## Serum proteins of New Zealand rabbits through Schistosoma japonicum infection and praziquantel cure

Rabbits were infected through the skin with Schistosoma japonicum cercariae. Their sera were sampled before infection, at 1 and 6 weeks after infection, and at 5 and 7 weeks after oral praziquantel given at week 7. The sera were pooled across animals at each time point and depleted of albumin and IgG before analysis. Adult worms of this blood fluke begin laying eggs about 4 weeks after infection, and the eggs drive granulomatous inflammation in the liver; praziquantel kills the adult worms.

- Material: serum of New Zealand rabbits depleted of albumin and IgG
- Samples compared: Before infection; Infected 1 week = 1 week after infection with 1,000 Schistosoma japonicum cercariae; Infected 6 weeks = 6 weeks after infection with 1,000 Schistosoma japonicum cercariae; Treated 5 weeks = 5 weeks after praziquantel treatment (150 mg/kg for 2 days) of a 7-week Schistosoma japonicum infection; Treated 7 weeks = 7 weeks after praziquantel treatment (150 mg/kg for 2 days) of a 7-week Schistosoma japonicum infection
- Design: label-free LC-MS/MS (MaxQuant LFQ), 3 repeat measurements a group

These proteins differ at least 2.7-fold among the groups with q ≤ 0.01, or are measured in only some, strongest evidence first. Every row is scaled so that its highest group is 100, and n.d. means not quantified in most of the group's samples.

| gene or accession | accession | protein name | Before infection | Infected 1 week | Infected 6 weeks | Treated 5 weeks | Treated 7 weeks |
| --- | --- | --- | --- | --- | --- | --- | --- |
| ORM1 | P25227 | Alpha-1-acid glycoprotein | 8 | 4 | 100 | 6 | 2 |
| SAA1 | P53614 | Serum amyloid A-1 protein | 8 | 3 | 100 | 6 | n.d. |
| AFM | A0A5F9DE89 | Afamin | 62 | 100 | 3 | 36 | 43 |
| TNC | A0A5F9C8F6 | Tenascin C | 7 | 11 | 100 | 13 | 10 |
| Q29514 | Q29514 | Serum amyloid A protein | 62 | 5 | 100 | 9 | 2 |
| ADIPOQ | G1TV17 | Adiponectin | 100 | 41 | 56 | 5 | 74 |
| PIGR | P01832 | Polymeric immunoglobulin receptor | 11 | 13 | 100 | 26 | 21 |
| A0A0C6G3N9 | A0A0C6G3N9 | IgM heavy chain VDJ region | 9 | n.d. | 100 | 4 | 15 |
| SERPINA6 | P23775 | Corticosteroid-binding globulin | 40 | 70 | 10 | 59 | 100 |
| P01697 | P01697 | Ig kappa chain V region AH80-5 | 23 | 6 | 100 | 7 | 44 |
| CLU | Q9XSC5 | Clusterin | 16 | 20 | 100 | 44 | 36 |
| VNN1 | A0A5F9D1G8 | CN hydrolase domain-containing protein | 14 | 11 | 100 | 25 | 20 |
| G1T804 | G1T804 | Ig-like domain-containing protein | 25 | 14 | 100 | 30 | 31 |
| IGHM | G1THZ6 | Immunoglobulin heavy constant mu | 19 | 15 | 100 | 55 | 42 |
| G1SF18 | G1SF18 | Carboxylic ester hydrolase | 77 | 94 | 16 | 70 | 100 |
| CRP | P02742 | C-reactive protein | 100 | n.d. | 56 | 9 | 5 |
| G1U693 | G1U693 | Ig-like domain-containing protein | 7 | n.d. | 100 | n.d. | n.d. |
| SERPINH1 | G1TV79 | Collagen-binding protein | 21 | 20 | 100 | 6 | 13 |
| G1TNQ1 | G1TNQ1 | Ig-like domain-containing protein | 16 | 12 | 100 | 14 | 17 |
| A0A5F9C5N8 | A0A5F9C5N8 | Ig-like domain-containing protein | 8 | 4 | 100 | 31 | 6 |
| P01879 | P01879 | Ig alpha chain C region | 16 | 26 | 100 | 53 | 48 |
| A0A0C6FQU5 | A0A0C6FQU5 | IgG heavy chain VDJ region | 19 | 16 | 100 | 39 | 56 |
| APOA1 | G1SZV5 | Apolipoprotein A-I | 100 | 70 | 21 | 36 | 63 |
| G1TRK9 | G1TRK9 | Ig-like domain-containing protein | 32 | 19 | 87 | 100 | 49 |
| A0A1Y1B9K3 | A0A1Y1B9K3 | IgM light chain | 24 | 14 | 100 | 31 | 48 |
| P01870 | P01870 | Ig gamma chain C region | 21 | 19 | 83 | 100 | 41 |
| SAA4 | G1TGM2 | Serum amyloid A protein | 53 | 16 | 100 | 27 | 22 |
| G1TYD2 | G1TYD2 | Ig-like domain-containing protein | 20 | 16 | 100 | 61 | 36 |
| SELENBP1 | G1TT06 | Selenium binding protein 1 | 79 | 100 | 24 | 53 | 52 |
| SERPINA3 | G1TM88 | Serpin family A member 3 | 22 | 17 | 100 | 27 | 21 |
| HP | P19007 | Haptoglobin | 43 | 25 | 100 | 30 | 45 |
| CP | G1SJX3 | Ceruloplasmin | 34 | 28 | 100 | 38 | 30 |
| G1U6P5 | G1U6P5 | Ig-like domain-containing protein | 22 | 33 | 100 | 64 | 40 |
| FGA | G1T0X2 | Fibrinogen alpha chain | 35 | 31 | 100 | 33 | 15 |
| JCHAIN | P23108 | Immunoglobulin J chain | 23 | 37 | 100 | 48 | 32 |
| HRG | Q28640 | Histidine-rich glycoprotein | 100 | 72 | 28 | 74 | 99 |
| FN1 | Q28749 | Fibronectin | 29 | 32 | 100 | 44 | 37 |
| GSN | A0A5F9DBJ1 | Actin-depolymerizing factor | 69 | 98 | 34 | 83 | 100 |
| LGALS3BP | G1TFU9 | Galectin-3-binding protein | 36 | 31 | 100 | 27 | 36 |
| VCAM-1 | Q865F2 | Adhesion molecule VCAM-1 | 19 | 23 | 100 | 35 | 24 |
| LOC100352491 | G1TZA1 | C1q domain-containing protein | 30 | 38 | 100 | 60 | 52 |
| C8G | Q28679 | Complement component C8 gamma chain | 100 | 35 | 16 | 47 | 45 |
| G1TY57 | G1TY57 | Ig-like domain-containing protein | 28 | 29 | 100 | 23 | 52 |
| FGB | A0A5F9D3P7 | Fibrinogen beta chain | 13 | n.d. | 100 | n.d. | 18 |
| TLN1 | A0A5F9CM20 | Talin 1 | 89 | 100 | 18 | 47 | 26 |
| CEP112 | G1SJM1 | Apolipoprotein H | 100 | 70 | 31 | 93 | 67 |
| G1TAQ7 | G1TAQ7 | Nidogen 1 | 6 | n.d. | 100 | n.d. | n.d. |
| GPLD1 | G1SD43 | Glycosyl-phosphatidylinositol-specific phospholipase D | 62 | 79 | 34 | 72 | 100 |
| SERPINB10 | G1STT3 | Serpin family B member 10 | 95 | 100 | 28 | 77 | 52 |
| A0A5F9DEL1 | A0A5F9DEL1 | Ig-like domain-containing protein | 20 | 40 | 100 | n.d. | 69 |
| LOC100345698 | A0A5F9D9Q9 | Transferrin | 100 | 43 | 75 | 15 | 95 |
| ACTN1 | A0A5F9DRU0 | Actinin alpha 1 | 87 | 100 | 14 | 43 | 45 |
| G1T6X7 | G1T6X7 | Carboxylic ester hydrolase | 92 | 53 | 21 | n.d. | 100 |
| APOC4 | P55057 | Apolipoprotein C-IV | 100 | 31 | 39 | 30 | 23 |
| ADIC | A0A3B0J7B7 | Complement C1q subcomponent subunit A | 17 | 15 | 100 | 24 | 39 |
| MASP1 | A0A5F9D585 | Mannan binding lectin serine peptidase 1 | 38 | 36 | 100 | 37 | 34 |
| AOC3 | A0A5F9D990 | Amine oxidase | 38 | 58 | 34 | 100 | 56 |
| THBS4 | A0A5F9D0T9 | Thrombospondin 4 | 39 | 90 | 35 | 100 | 71 |
| GLNA1 | A0A1K0GV16 | Globin A1 | 86 | 100 | 54 | 29 | 82 |
| FETUB | G1SEK8 | Fetuin B | 46 | 36 | 100 | 41 | 48 |
| G1TNC5 | G1TNC5 | Ig-like domain-containing protein | 16 | n.d. | 100 | n.d. | 33 |
| HBB1 | P02057 | Hemoglobin subunit beta-1/2 | 96 | 100 | 62 | 27 | 93 |
| CETP | G1T4T1 | Cholesteryl ester transfer protein | 100 | 95 | 19 | 57 | 53 |
| C8B | P98137 | Complement component C8 beta chain | 100 | 54 | 27 | 76 | 68 |
| COL3A1 | A0A5F9C9Q2 | Collagen type III alpha 1 chain | 29 | 100 | 80 | 59 | 29 |
| CNTN1 | A0A5F9CXT1 | Contactin 1 | 61 | 73 | 20 | 100 | 48 |
| CD14 | Q28680 | Monocyte differentiation antigen CD14 | 37 | 40 | 100 | 28 | 40 |
| FLNA | B7NZP9 | Filamin A, alpha isoform 2 (Predicted) | 73 | 100 | 14 | 69 | 44 |
| G1SGU0 | G1SGU0 | CN hydrolase domain-containing protein | 79 | 60 | 33 | 100 | 83 |
| PLA2G7 | G1SE06 | Platelet-activating factor acetylhydrolase | 100 | 43 | 55 | 22 | 35 |
| CA1 | P07452 | Carbonic anhydrase 1 | 83 | 86 | 44 | 23 | 100 |
| MYH9 | G1SL68 | Myosin heavy chain 9 | 82 | 100 | 16 | 59 | 53 |
| PON3 | Q9BGN0 | Serum paraoxonase/lactonase 3 | 86 | 100 | 27 | 39 | 81 |
| APOM | G1SU36 | Apolipoprotein M | 92 | 100 | 37 | 49 | 81 |
| ITIH3 | Q9GLY5 | Inter-alpha-trypsin inhibitor heavy chain H3 | 36 | 25 | 100 | 32 | 45 |
| PRDX6 | G1T8Z0 | Peroxiredoxin 6 | 100 | 85 | 31 | 63 | 34 |
| PM20D1 | G1SD99 | Peptidase M20 domain containing 1 | 68 | 26 | 100 | 29 | 37 |
| A0A1Y1BBR2 | A0A1Y1BBR2 | IgG light chain | 30 | n.d. | 100 | n.d. | 17 |
| A0A0C6G5I3 | A0A0C6G5I3 | IgG light chain | n.d. | n.d. | 100 | n.d. | 20 |
| A0A5F9C4W7 | A0A5F9C4W7 | SERPIN domain-containing protein | 30 | 21 | 100 | n.d. | n.d. |
| C8A | P98136 | Complement component C8 alpha chain | 100 | 53 | 35 | 75 | 79 |
| A0A5F9D525 | A0A5F9D525 | RAP1B, member of RAS oncogene family | 100 | 50 | 29 | n.d. | 29 |
| TPM4 | G1SY36 | Tropomyosin 4 | 90 | 100 | 28 | 31 | 43 |
| CDH1 | G1TYT3 | Cadherin 1 | 44 | 100 | 27 | n.d. | 88 |
| A0A1Y1BDY8 | A0A1Y1BDY8 | IgM light chain | 33 | n.d. | 100 | n.d. | n.d. |
| G1U2Q3 | G1U2Q3 | Apolipoprotein C-II | 100 | 42 | 70 | 39 | 33 |
| D5G340 | D5G340 | Apolipoprotein E4 | 73 | 30 | 100 | 52 | 33 |
| CFHR5 | G1SEL1 | Complement factor H related 5 | 68 | 48 | 36 | 65 | 100 |
| RBP4 | P06912 | Retinol-binding protein 4 | 100 | 34 | 41 | 24 | 65 |
| PSMB4 | G1T918 | Proteasome subunit beta | 72 | 73 | 34 | 100 | 43 |
| ALDH1A1 | Q8MI17 | Aldehyde dehydrogenase 1A1 | 32 | 60 | 61 | 89 | 100 |
| PLXND1 | A0A5F9DKP6 | Plexin D1 | 50 | 73 | 37 | 100 | 82 |
| TGFBI | Q95215 | Transforming growth factor-beta-induced protein ig-h3 | 34 | 34 | 100 | 38 | 37 |
| APOE | P18287 | Apolipoprotein E | 67 | 32 | 100 | 36 | 50 |
| LTA4H | G1SP54 | Leukotriene A(4) hydrolase | 41 | 43 | 100 | 35 | n.d. |
| ADIB | A0A3B0IP62 | Adiponectin B | 35 | 50 | 100 | 75 | 58 |
| A0A5F9C7H2 | A0A5F9C7H2 | Ig-like domain-containing protein | 34 | 66 | 100 | n.d. | 39 |
| HSP90AA1 | P30946 | Heat shock protein HSP 90-alpha | 74 | 100 | 95 | n.d. | 74 |
| MMRN2 | A0A5F9CIV7 | Multimerin 2 | n.d. | 99 | n.d. | n.d. | 100 |

Several acute-phase proteins, including alpha-1-acid glycoprotein and serum amyloid A, peak at 6 weeks after infection, the egg-laying stage. IgM, IgA and kappa chains and the polymeric immunoglobulin receptor peak at the same time, while apolipoprotein A-I and afamin are at their lowest. The sera were pooled from the same animals at every time point, so the replicates are technical repeats, and levels of immunoglobulins that survive IgG depletion partly reflect how well the depletion worked.